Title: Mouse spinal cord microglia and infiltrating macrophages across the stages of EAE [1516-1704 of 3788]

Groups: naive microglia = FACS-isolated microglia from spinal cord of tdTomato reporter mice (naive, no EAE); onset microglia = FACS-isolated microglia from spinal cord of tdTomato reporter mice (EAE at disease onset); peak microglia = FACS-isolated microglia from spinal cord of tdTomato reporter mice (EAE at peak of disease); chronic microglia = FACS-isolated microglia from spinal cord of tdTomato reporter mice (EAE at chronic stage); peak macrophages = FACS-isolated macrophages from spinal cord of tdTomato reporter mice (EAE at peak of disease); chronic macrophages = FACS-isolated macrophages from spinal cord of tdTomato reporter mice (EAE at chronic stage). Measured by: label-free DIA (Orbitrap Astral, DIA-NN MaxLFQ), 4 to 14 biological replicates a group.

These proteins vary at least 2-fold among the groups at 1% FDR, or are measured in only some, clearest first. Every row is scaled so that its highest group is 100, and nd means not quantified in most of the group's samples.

  Ifngr1; naive microglia = 100, onset microglia = 85, peak microglia = 34, chronic microglia = 45, peak macrophages = 48, chronic macrophages = 87
  Uqcr10; naive microglia = 59, onset microglia = 50, peak microglia = 90, chronic microglia = 100, peak macrophages = 84, chronic macrophages = 33
  Limk2; naive microglia = 47, onset microglia = 52, peak microglia = 39, chronic microglia = 44, peak macrophages = 83, chronic macrophages = 100
  Snrnp70; naive microglia = 85, onset microglia = 100, peak microglia = 56, chronic microglia = 59, peak macrophages = 33, chronic macrophages = 52
  Cd200; naive microglia = 26, onset microglia = 42, peak microglia = 24, chronic microglia = 25, peak macrophages = 100, chronic macrophages = 66
  Qars1; naive microglia = 50, onset microglia = 50, peak microglia = 69, chronic microglia = 59, peak macrophages = 82, chronic macrophages = 100
  Tecpr1; naive microglia = 79, onset microglia = 75, peak microglia = 64, chronic microglia = 100, peak macrophages = 44, chronic macrophages = 55
  Usp25; naive microglia = 53, onset microglia = 46, peak microglia = 87, chronic microglia = 59, peak macrophages = 100, chronic macrophages = 91
  Usp15; naive microglia = 47, onset microglia = 48, peak microglia = 81, chronic microglia = 60, peak macrophages = 92, chronic macrophages = 100
  Ezh2; naive microglia = 49, onset microglia = 54, peak microglia = 100, chronic microglia = 31, peak macrophages = 94, chronic macrophages = 81
  Sfxn3; naive microglia = 88, onset microglia = 90, peak microglia = 39, chronic microglia = 51, peak macrophages = 57, chronic macrophages = 100
  Kpna4; naive microglia = 69, onset microglia = 100, peak microglia = 41, chronic microglia = 51, peak macrophages = 49, chronic macrophages = 57
  Tuba1c; naive microglia = 97, onset microglia = 100, peak microglia = 59, chronic microglia = 59, peak macrophages = 29, chronic macrophages = 54
  Slc7a10; naive microglia = 45, onset microglia = 62, peak microglia = 100, chronic microglia = 79, peak macrophages = 11, chronic macrophages = nd
  Lamp2; naive microglia = 36, onset microglia = 32, peak microglia = 100, chronic microglia = 65, peak macrophages = 74, chronic macrophages = 29
  Uncharacterized protein KIAA0930 homolog (Q3UE31); naive microglia = 59, onset microglia = 58, peak microglia = 46, chronic microglia = 45, peak macrophages = 63, chronic macrophages = 100
  Pgm2; naive microglia = 99, onset microglia = 100, peak microglia = 42, chronic microglia = 57, peak macrophages = 49, chronic macrophages = 68
  Bin3; naive microglia = nd, onset microglia = nd, peak microglia = 41, chronic microglia = 16, peak macrophages = 100, chronic macrophages = nd
  Znf638; naive microglia = 93, onset microglia = 100, peak microglia = 33, chronic microglia = 44, peak macrophages = 40, chronic macrophages = 54
  Nceh1; naive microglia = 42, onset microglia = 50, peak microglia = 50, chronic microglia = 97, peak macrophages = 60, chronic macrophages = 100
  Trmt61a; naive microglia = 94, onset microglia = 100, peak microglia = 49, chronic microglia = 77, peak macrophages = 41, chronic macrophages = 51
  Bco2; naive microglia = 100, onset microglia = 81, peak microglia = 48, chronic microglia = 75, peak macrophages = nd, chronic macrophages = nd
  Pzp; naive microglia = 25, onset microglia = 78, peak microglia = 100, chronic microglia = 13, peak macrophages = 58, chronic macrophages = 29
  Syne2; naive microglia = 45, onset microglia = 47, peak microglia = 72, chronic microglia = 48, peak macrophages = 100, chronic macrophages = 75
  Traf6; naive microglia = 43, onset microglia = 46, peak microglia = 51, chronic microglia = 45, peak macrophages = 100, chronic macrophages = 97
  Tmem63a; naive microglia = 100, onset microglia = 87, peak microglia = 92, chronic microglia = 68, peak macrophages = 58, chronic macrophages = 47
  Snx10; naive microglia = 34, onset microglia = 33, peak microglia = 78, chronic microglia = 45, peak macrophages = 100, chronic macrophages = 76
  Rbm12b2; naive microglia = 91, onset microglia = 100, peak microglia = 44, chronic microglia = 47, peak macrophages = 41, chronic macrophages = 47
  Atp6v1e1; naive microglia = 28, onset microglia = 30, peak microglia = 74, chronic microglia = 74, peak macrophages = 100, chronic macrophages = 41
  Kng1; naive microglia = 100, onset microglia = 96, peak microglia = 20, chronic microglia = 16, peak macrophages = 17, chronic macrophages = 73
  Cpt1a; naive microglia = 38, onset microglia = 38, peak microglia = 49, chronic microglia = 76, peak macrophages = 100, chronic macrophages = 97
  Trim36; naive microglia = 100, onset microglia = 96, peak microglia = 54, chronic microglia = 54, peak macrophages = 31, chronic macrophages = 64
  Htt; naive microglia = 52, onset microglia = 48, peak microglia = 81, chronic microglia = 84, peak macrophages = 81, chronic macrophages = 100
  Trmt6; naive microglia = 73, onset microglia = 100, peak microglia = 50, chronic microglia = 72, peak macrophages = 39, chronic macrophages = 51
  Rab32; naive microglia = 47, onset microglia = 51, peak microglia = 89, chronic microglia = 91, peak macrophages = 100, chronic macrophages = 92
  Man2b1; naive microglia = 75, onset microglia = 75, peak microglia = 88, chronic microglia = 100, peak macrophages = 36, chronic macrophages = 58
  Trim30a; naive microglia = 34, onset microglia = 31, peak microglia = 81, chronic microglia = 58, peak macrophages = 100, chronic macrophages = 60
  Atp5mj; naive microglia = 27, onset microglia = 28, peak microglia = 55, chronic microglia = 76, peak macrophages = 100, chronic macrophages = 24
  Ddx59; naive microglia = 74, onset microglia = 100, peak microglia = 62, chronic microglia = 88, peak macrophages = 42, chronic macrophages = 47
  Ncoa7; naive microglia = 32, onset microglia = 28, peak microglia = 54, chronic microglia = 30, peak macrophages = 100, chronic macrophages = 66
  Bin2; naive microglia = 85, onset microglia = 92, peak microglia = 100, chronic microglia = 51, peak macrophages = 33, chronic macrophages = 48
  Kyat3; naive microglia = 50, onset microglia = 45, peak microglia = 76, chronic microglia = 69, peak macrophages = 95, chronic macrophages = 100
  Vcpip1; naive microglia = 40, onset microglia = 39, peak microglia = 57, chronic microglia = 42, peak macrophages = 100, chronic macrophages = 82
  Ntan1; naive microglia = 28, onset microglia = 36, peak microglia = 56, chronic microglia = 53, peak macrophages = 100, chronic macrophages = 62
  Ewsr1; naive microglia = 75, onset microglia = 100, peak microglia = 53, chronic microglia = 71, peak macrophages = 53, chronic macrophages = 36
  Fn1; naive microglia = 15, onset microglia = 17, peak microglia = 46, chronic microglia = 15, peak macrophages = 100, chronic macrophages = 30
  Plcb1; naive microglia = 30, onset microglia = 48, peak microglia = 39, chronic microglia = 32, peak macrophages = 100, chronic macrophages = 46
  Prg3; naive microglia = nd, onset microglia = nd, peak microglia = nd, chronic microglia = nd, peak macrophages = 11, chronic macrophages = 100
  Trps1; naive microglia = nd, onset microglia = nd, peak microglia = 33, chronic microglia = 28, peak macrophages = 100, chronic macrophages = 52
  Gnas; naive microglia = 100, onset microglia = 91, peak microglia = 62, chronic microglia = 96, peak macrophages = 44, chronic macrophages = 56
  Cc2d1b; naive microglia = 62, onset microglia = 62, peak microglia = 49, chronic microglia = 49, peak macrophages = 64, chronic macrophages = 100
  Ucp2; naive microglia = nd, onset microglia = nd, peak microglia = 49, chronic microglia = 32, peak macrophages = 100, chronic macrophages = 44
  Usp2; naive microglia = 100, onset microglia = 69, peak microglia = 76, chronic microglia = 44, peak macrophages = 25, chronic macrophages = nd
  Rabgap1l; naive microglia = 39, onset microglia = 36, peak microglia = 45, chronic microglia = 39, peak macrophages = 77, chronic macrophages = 100
  Tpr; naive microglia = 84, onset microglia = 100, peak microglia = 42, chronic microglia = 47, peak macrophages = 35, chronic macrophages = 67
  Papss1; naive microglia = 93, onset microglia = 100, peak microglia = 60, chronic microglia = 74, peak macrophages = 46, chronic macrophages = 57
  Nedd4; naive microglia = 22, onset microglia = 50, peak microglia = 24, chronic microglia = 26, peak macrophages = 35, chronic macrophages = 100
  Cct7; naive microglia = 54, onset microglia = 52, peak microglia = 55, chronic microglia = 45, peak macrophages = 70, chronic macrophages = 100
  Hnrnpd; naive microglia = 88, onset microglia = 100, peak microglia = 59, chronic microglia = 77, peak macrophages = 59, chronic macrophages = 41
  Utp11; naive microglia = 73, onset microglia = 100, peak microglia = 79, chronic microglia = 91, peak macrophages = 45, chronic macrophages = 46
  Safb2; naive microglia = 91, onset microglia = 100, peak microglia = 43, chronic microglia = 52, peak macrophages = 38, chronic macrophages = 50
  Brd3; naive microglia = 92, onset microglia = 100, peak microglia = 39, chronic microglia = 47, peak macrophages = 38, chronic macrophages = 54
  Sptbn1; naive microglia = 35, onset microglia = 29, peak microglia = 45, chronic microglia = 38, peak macrophages = 100, chronic macrophages = 93
  Kctd21; naive microglia = 98, onset microglia = 82, peak microglia = 62, chronic microglia = 100, peak macrophages = 44, chronic macrophages = 47
  Atrx; naive microglia = 80, onset microglia = 100, peak microglia = 46, chronic microglia = 50, peak macrophages = 41, chronic macrophages = 53
  Snu13; naive microglia = 74, onset microglia = 100, peak microglia = 56, chronic microglia = 83, peak macrophages = 64, chronic macrophages = 38
  Mmp12; naive microglia = nd, onset microglia = nd, peak microglia = 28, chronic microglia = 15, peak macrophages = 100, chronic macrophages = 43
  Ppp6r1; naive microglia = 69, onset microglia = 70, peak microglia = 57, chronic microglia = 44, peak macrophages = 71, chronic macrophages = 100
  Vat1; naive microglia = 38, onset microglia = 36, peak microglia = 31, chronic microglia = 82, peak macrophages = 65, chronic macrophages = 100
  Mef2d; naive microglia = 83, onset microglia = 81, peak microglia = 86, chronic microglia = 100, peak macrophages = 59, chronic macrophages = 34
  Srsf6; naive microglia = 74, onset microglia = 100, peak microglia = 46, chronic microglia = 48, peak macrophages = 35, chronic macrophages = 50
  Rida; naive microglia = 82, onset microglia = 76, peak microglia = 82, chronic microglia = 100, peak macrophages = 52, chronic macrophages = 42
  Scaf1; naive microglia = 100, onset microglia = 93, peak microglia = 43, chronic microglia = 52, peak macrophages = 39, chronic macrophages = 49
  Hsp90aa1; naive microglia = 51, onset microglia = 49, peak microglia = 67, chronic microglia = 51, peak macrophages = 82, chronic macrophages = 100
  Hnrnpk; naive microglia = 91, onset microglia = 100, peak microglia = 61, chronic microglia = 63, peak macrophages = 48, chronic macrophages = 46
  Pus7; naive microglia = 74, onset microglia = 100, peak microglia = 48, chronic microglia = 51, peak macrophages = 35, chronic macrophages = 54
  Fam162a; naive microglia = 28, onset microglia = 33, peak microglia = 60, chronic microglia = 51, peak macrophages = 100, chronic macrophages = 29
  Nudt9; naive microglia = 45, onset microglia = 54, peak microglia = 100, chronic microglia = 98, peak macrophages = 55, chronic macrophages = 38
  Ifi35; naive microglia = 31, onset microglia = 26, peak microglia = 61, chronic microglia = 48, peak macrophages = 100, chronic macrophages = 48
  Nme4; naive microglia = 32, onset microglia = 24, peak microglia = 41, chronic microglia = 37, peak macrophages = 100, chronic macrophages = 53
  Rpa3; naive microglia = 19, onset microglia = 27, peak microglia = 59, chronic microglia = 36, peak macrophages = 100, chronic macrophages = 35
  F11r; naive microglia = 100, onset microglia = 87, peak microglia = 67, chronic microglia = 67, peak macrophages = 30, chronic macrophages = 49
  Aimp2; naive microglia = 35, onset microglia = 30, peak microglia = 60, chronic microglia = 63, peak macrophages = 100, chronic macrophages = 60
  Pcif1; naive microglia = 81, onset microglia = 100, peak microglia = 36, chronic microglia = 46, peak macrophages = 36, chronic macrophages = 54
  Ibtk; naive microglia = 31, onset microglia = nd, peak microglia = 62, chronic microglia = 44, peak macrophages = 100, chronic macrophages = 70
  Nop56; naive microglia = 81, onset microglia = 100, peak microglia = 56, chronic microglia = 62, peak macrophages = 39, chronic macrophages = 53
  Ascc3; naive microglia = 46, onset microglia = 48, peak microglia = 89, chronic microglia = 65, peak macrophages = 100, chronic macrophages = 93
  Wars2; naive microglia = 67, onset microglia = 68, peak microglia = 62, chronic microglia = 100, peak macrophages = 42, chronic macrophages = 45
  Abcd2; naive microglia = 71, onset microglia = 65, peak microglia = 76, chronic microglia = 100, peak macrophages = 60, chronic macrophages = 46
  Smc1a; naive microglia = 76, onset microglia = 100, peak microglia = 37, chronic microglia = 44, peak macrophages = 41, chronic macrophages = 56
  Cyb5a; naive microglia = 89, onset microglia = 75, peak microglia = 64, chronic microglia = 100, peak macrophages = 59, chronic macrophages = 39
  Vdac1; naive microglia = 98, onset microglia = 100, peak microglia = 64, chronic microglia = 82, peak macrophages = 38, chronic macrophages = 53
  Ncaph2; naive microglia = nd, onset microglia = nd, peak microglia = 100, chronic microglia = 33, peak macrophages = 77, chronic macrophages = 73
  Stx5; naive microglia = 92, onset microglia = 84, peak microglia = 45, chronic microglia = 42, peak macrophages = 59, chronic macrophages = 100
  Hnrnpm; naive microglia = 86, onset microglia = 100, peak microglia = 34, chronic microglia = 47, peak macrophages = 41, chronic macrophages = 52
  Sparcl1; naive microglia = 75, onset microglia = 100, peak microglia = 55, chronic microglia = 46, peak macrophages = 15, chronic macrophages = nd
  Dennd11; naive microglia = 51, onset microglia = 49, peak microglia = 47, chronic microglia = 40, peak macrophages = 100, chronic macrophages = 87
  Ndufa13; naive microglia = 50, onset microglia = 55, peak microglia = 90, chronic microglia = 91, peak macrophages = 100, chronic macrophages = 33
  Rab5b; naive microglia = 100, onset microglia = 83, peak microglia = 42, chronic microglia = 53, peak macrophages = 32, chronic macrophages = 84
  Ppfibp1; naive microglia = 38, onset microglia = 39, peak microglia = 46, chronic microglia = 44, peak macrophages = 100, chronic macrophages = 69
  Rad21; naive microglia = 94, onset microglia = 100, peak microglia = 39, chronic microglia = 51, peak macrophages = 40, chronic macrophages = 61
  Nudc; naive microglia = 37, onset microglia = 36, peak microglia = 89, chronic microglia = 54, peak macrophages = 100, chronic macrophages = 62
  Fubp1; naive microglia = 91, onset microglia = 100, peak microglia = 51, chronic microglia = 83, peak macrophages = 63, chronic macrophages = 39
  Stab1; naive microglia = 100, onset microglia = 58, peak microglia = 31, chronic microglia = 28, peak macrophages = 28, chronic macrophages = 27
  Rap2b; naive microglia = 54, onset microglia = 45, peak microglia = 60, chronic microglia = 82, peak macrophages = 78, chronic macrophages = 100
  Hint2; naive microglia = 64, onset microglia = 61, peak microglia = 59, chronic microglia = 100, peak macrophages = 41, chronic macrophages = 37
  Cmtm3; naive microglia = 35, onset microglia = 49, peak microglia = 56, chronic microglia = 100, peak macrophages = 28, chronic macrophages = 52
  Acin1; naive microglia = 86, onset microglia = 100, peak microglia = 36, chronic microglia = 46, peak macrophages = 45, chronic macrophages = 59
  Trim68; naive microglia = 93, onset microglia = 100, peak microglia = 18, chronic microglia = 14, peak macrophages = nd, chronic macrophages = 43
  Fam234b; naive microglia = 99, onset microglia = 91, peak microglia = 75, chronic microglia = 100, peak macrophages = 41, chronic macrophages = 47
  Ctdsp1; naive microglia = 42, onset microglia = 34, peak microglia = 47, chronic microglia = 47, peak macrophages = 100, chronic macrophages = 97
  Acly; naive microglia = 59, onset microglia = 58, peak microglia = 61, chronic microglia = 44, peak macrophages = 90, chronic macrophages = 100
  Eif2a; naive microglia = 66, onset microglia = 64, peak microglia = 65, chronic microglia = 48, peak macrophages = 85, chronic macrophages = 100
  Etfdh; naive microglia = 85, onset microglia = 80, peak microglia = 77, chronic microglia = 100, peak macrophages = 45, chronic macrophages = 51
  Lgals3bp; naive microglia = 22, onset microglia = 26, peak microglia = 71, chronic microglia = 100, peak macrophages = 45, chronic macrophages = 26
  Eif3g; naive microglia = 40, onset microglia = 37, peak microglia = 62, chronic microglia = 52, peak macrophages = 100, chronic macrophages = 69
  Mef2a; naive microglia = 95, onset microglia = 100, peak microglia = 72, chronic microglia = 83, peak macrophages = 46, chronic macrophages = 38
  Zftraf1; naive microglia = 100, onset microglia = 93, peak microglia = 60, chronic microglia = 85, peak macrophages = 46, chronic macrophages = 46
  Ankrd28; naive microglia = nd, onset microglia = nd, peak microglia = 49, chronic microglia = 36, peak macrophages = 100, chronic macrophages = 85
  Adnp; naive microglia = 91, onset microglia = 100, peak microglia = 39, chronic microglia = 38, peak macrophages = 36, chronic macrophages = 52
  Dkc1; naive microglia = 79, onset microglia = 100, peak microglia = 45, chronic microglia = 61, peak macrophages = 36, chronic macrophages = 54
  Alg11; naive microglia = 87, onset microglia = 79, peak microglia = 78, chronic microglia = 100, peak macrophages = 41, chronic macrophages = 49
  Hdac2; naive microglia = 100, onset microglia = 97, peak microglia = 53, chronic microglia = 62, peak macrophages = 42, chronic macrophages = 59
  H2bc3; naive microglia = 76, onset microglia = 100, peak microglia = 43, chronic microglia = 53, peak macrophages = 35, chronic macrophages = 44
  Dmap1; naive microglia = 94, onset microglia = 100, peak microglia = 78, chronic microglia = 90, peak macrophages = 55, chronic macrophages = 45
  Sun1; naive microglia = 68, onset microglia = 88, peak microglia = 52, chronic microglia = 49, peak macrophages = 100, chronic macrophages = 95
  Commd2; naive microglia = 70, onset microglia = 72, peak microglia = 82, chronic microglia = 100, peak macrophages = 60, chronic macrophages = 44
  Cox6c; naive microglia = 45, onset microglia = 40, peak microglia = 87, chronic microglia = 97, peak macrophages = 100, chronic macrophages = 34
  Cyb5r4; naive microglia = 42, onset microglia = 33, peak microglia = 65, chronic microglia = 49, peak macrophages = 100, chronic macrophages = 88
  Nmi; naive microglia = 47, onset microglia = 50, peak microglia = 79, chronic microglia = 61, peak macrophages = 86, chronic macrophages = 100
  Txnrd2; naive microglia = 90, onset microglia = 87, peak microglia = 94, chronic microglia = 100, peak macrophages = 41, chronic macrophages = 50
  Ubac2; naive microglia = 70, onset microglia = 68, peak microglia = 77, chronic microglia = 42, peak macrophages = 100, chronic macrophages = 86
  Rps6ka3; naive microglia = 59, onset microglia = 56, peak microglia = 46, chronic microglia = 43, peak macrophages = 61, chronic macrophages = 100
  Pdcd10; naive microglia = 55, onset microglia = 45, peak microglia = 48, chronic microglia = 51, peak macrophages = 100, chronic macrophages = 95
  Ythdc2; naive microglia = 49, onset microglia = 47, peak microglia = 67, chronic microglia = 48, peak macrophages = 100, chronic macrophages = 83
  Bcl10; naive microglia = 25, onset microglia = nd, peak microglia = 34, chronic microglia = 28, peak macrophages = 100, chronic macrophages = 43
  Rmdn1; naive microglia = 69, onset microglia = 61, peak microglia = 78, chronic microglia = 100, peak macrophages = 44, chronic macrophages = 43
  Wdr91; naive microglia = 56, onset microglia = 49, peak microglia = 50, chronic microglia = 64, peak macrophages = 57, chronic macrophages = 100
  Nlrp1a; naive microglia = 46, onset microglia = 38, peak microglia = 91, chronic microglia = 64, peak macrophages = 100, chronic macrophages = 79
  Mettl16; naive microglia = 100, onset microglia = 93, peak microglia = 53, chronic microglia = 60, peak macrophages = 39, chronic macrophages = 50
  Thoc5; naive microglia = 91, onset microglia = 100, peak microglia = 47, chronic microglia = 51, peak macrophages = 42, chronic macrophages = 50
  Transmembrane protein C1orf162 homolog (Q3U7U4); naive microglia = 38, onset microglia = 42, peak microglia = 41, chronic microglia = 21, peak macrophages = 31, chronic macrophages = 100
  Brms1l; naive microglia = 87, onset microglia = 100, peak microglia = 55, chronic microglia = 68, peak macrophages = 34, chronic macrophages = 47
  Klhl6; naive microglia = 51, onset microglia = 47, peak microglia = 100, chronic microglia = 69, peak macrophages = 42, chronic macrophages = 38
  Pds5b; naive microglia = 79, onset microglia = 100, peak microglia = 41, chronic microglia = 52, peak macrophages = 46, chronic macrophages = 55
  Enpp6; naive microglia = 100, onset microglia = 78, peak microglia = 65, chronic microglia = 85, peak macrophages = 41, chronic macrophages = 41
  Ggct; naive microglia = 41, onset microglia = 38, peak microglia = 70, chronic microglia = 100, peak macrophages = 57, chronic macrophages = 69
  Ago3; naive microglia = 100, onset microglia = 99, peak microglia = 46, chronic microglia = 81, peak macrophages = 41, chronic macrophages = 46
  Znf451; naive microglia = 74, onset microglia = 100, peak microglia = 36, chronic microglia = 48, peak macrophages = 37, chronic macrophages = 44
  Ncbp3; naive microglia = 83, onset microglia = 100, peak microglia = 45, chronic microglia = 43, peak macrophages = 33, chronic macrophages = 51
  Cox4i1; naive microglia = 45, onset microglia = 40, peak microglia = 80, chronic microglia = 100, peak macrophages = 100, chronic macrophages = 34
  Dhdh; naive microglia = 88, onset microglia = 100, peak microglia = 50, chronic microglia = 98, peak macrophages = 43, chronic macrophages = 54
  Naa50; naive microglia = 31, onset microglia = 30, peak microglia = 80, chronic microglia = 48, peak macrophages = 100, chronic macrophages = 37
  Luc7l2; naive microglia = 83, onset microglia = 100, peak microglia = 51, chronic microglia = 57, peak macrophages = 36, chronic macrophages = 56
  Suv39h1; naive microglia = 42, onset microglia = 43, peak microglia = 100, chronic microglia = 36, peak macrophages = 85, chronic macrophages = 75
  Fam98b; naive microglia = 89, onset microglia = 100, peak microglia = 65, chronic microglia = 86, peak macrophages = 53, chronic macrophages = 42
  Apbb2; naive microglia = 89, onset microglia = 57, peak microglia = 52, chronic microglia = 100, peak macrophages = 32, chronic macrophages = nd
  B4galt4; naive microglia = 100, onset microglia = 87, peak microglia = 71, chronic microglia = 76, peak macrophages = 30, chronic macrophages = 43
  Baz2a; naive microglia = 43, onset microglia = 43, peak microglia = 48, chronic microglia = 37, peak macrophages = 100, chronic macrophages = 60
  Cdc34; naive microglia = 40, onset microglia = 33, peak microglia = 100, chronic microglia = 41, peak macrophages = 77, chronic macrophages = 67
  Fli1; naive microglia = 88, onset microglia = 100, peak microglia = 48, chronic microglia = 72, peak macrophages = 42, chronic macrophages = 37
  Phyhipl; naive microglia = 100, onset microglia = 65, peak microglia = 66, chronic microglia = 75, peak macrophages = 33, chronic macrophages = 34
  Kdm1b; naive microglia = 94, onset microglia = 100, peak microglia = 42, chronic microglia = 54, peak macrophages = 47, chronic macrophages = 50
  Map4; naive microglia = 100, onset microglia = 90, peak microglia = 72, chronic microglia = 64, peak macrophages = 57, chronic macrophages = 37
  Fkbp4; naive microglia = 37, onset microglia = 34, peak microglia = 63, chronic microglia = 43, peak macrophages = 100, chronic macrophages = 50
  Mtmr12; naive microglia = 64, onset microglia = 56, peak microglia = 48, chronic microglia = 64, peak macrophages = 74, chronic macrophages = 100
  Ndufaf7; naive microglia = 54, onset microglia = 52, peak microglia = 70, chronic microglia = 100, peak macrophages = 58, chronic macrophages = 44
  Plcb2; naive microglia = 46, onset microglia = 44, peak microglia = 53, chronic microglia = 59, peak macrophages = 40, chronic macrophages = 100
  Zeb2; naive microglia = 98, onset microglia = 100, peak microglia = 38, chronic microglia = 40, peak macrophages = 35, chronic macrophages = 42
  Lcn2; naive microglia = nd, onset microglia = 16, peak microglia = 49, chronic microglia = 11, peak macrophages = 100, chronic macrophages = 59
  Fbxl17; naive microglia = 100, onset microglia = 79, peak microglia = 46, chronic microglia = 61, peak macrophages = 32, chronic macrophages = 35
  Ttc39c; naive microglia = nd, onset microglia = nd, peak microglia = 33, chronic microglia = nd, peak macrophages = 100, chronic macrophages = 57
  Kcmf1; naive microglia = 53, onset microglia = 36, peak microglia = 86, chronic microglia = 55, peak macrophages = 100, chronic macrophages = 87
  Gtf3c4; naive microglia = 97, onset microglia = 100, peak microglia = 58, chronic microglia = 79, peak macrophages = 50, chronic macrophages = 51
  Ndufa6; naive microglia = 62, onset microglia = 49, peak microglia = 87, chronic microglia = 93, peak macrophages = 100, chronic macrophages = 34
  Thoc2; naive microglia = 87, onset microglia = 100, peak microglia = 54, chronic microglia = 59, peak macrophages = 53, chronic macrophages = 49
  Hdac6; naive microglia = 55, onset microglia = 46, peak microglia = 80, chronic microglia = 65, peak macrophages = 86, chronic macrophages = 100
  Ddx50; naive microglia = 93, onset microglia = 100, peak microglia = 46, chronic microglia = 44, peak macrophages = 35, chronic macrophages = 45
  Cstf3; naive microglia = 83, onset microglia = 100, peak microglia = 59, chronic microglia = 66, peak macrophages = 43, chronic macrophages = 56
  Nabp1; naive microglia = 27, onset microglia = nd, peak microglia = 43, chronic microglia = 38, peak macrophages = 94, chronic macrophages = 100
  Uck1; naive microglia = 89, onset microglia = 100, peak microglia = 81, chronic microglia = 97, peak macrophages = 56, chronic macrophages = 47
  Supt5h; naive microglia = 92, onset microglia = 100, peak microglia = 45, chronic microglia = 57, peak macrophages = 44, chronic macrophages = 74
  Camkk2; naive microglia = 34, onset microglia = 27, peak microglia = 55, chronic microglia = 41, peak macrophages = 100, chronic macrophages = 61
  Heatr6; naive microglia = 50, onset microglia = 45, peak microglia = 69, chronic microglia = 56, peak macrophages = 86, chronic macrophages = 100
  Stx16; naive microglia = 100, onset microglia = 95, peak microglia = 57, chronic microglia = 74, peak macrophages = 37, chronic macrophages = 52
  Gns; naive microglia = 71, onset microglia = 74, peak microglia = 91, chronic microglia = 100, peak macrophages = 53, chronic macrophages = 39
  Ncbp2; naive microglia = 85, onset microglia = 100, peak microglia = 75, chronic microglia = 82, peak macrophages = 61, chronic macrophages = 41
  Mapkapk2; naive microglia = 36, onset microglia = 35, peak microglia = 66, chronic microglia = 69, peak macrophages = 100, chronic macrophages = 54
  Chtf18; naive microglia = nd, onset microglia = nd, peak microglia = 100, chronic microglia = 24, peak macrophages = 77, chronic macrophages = 54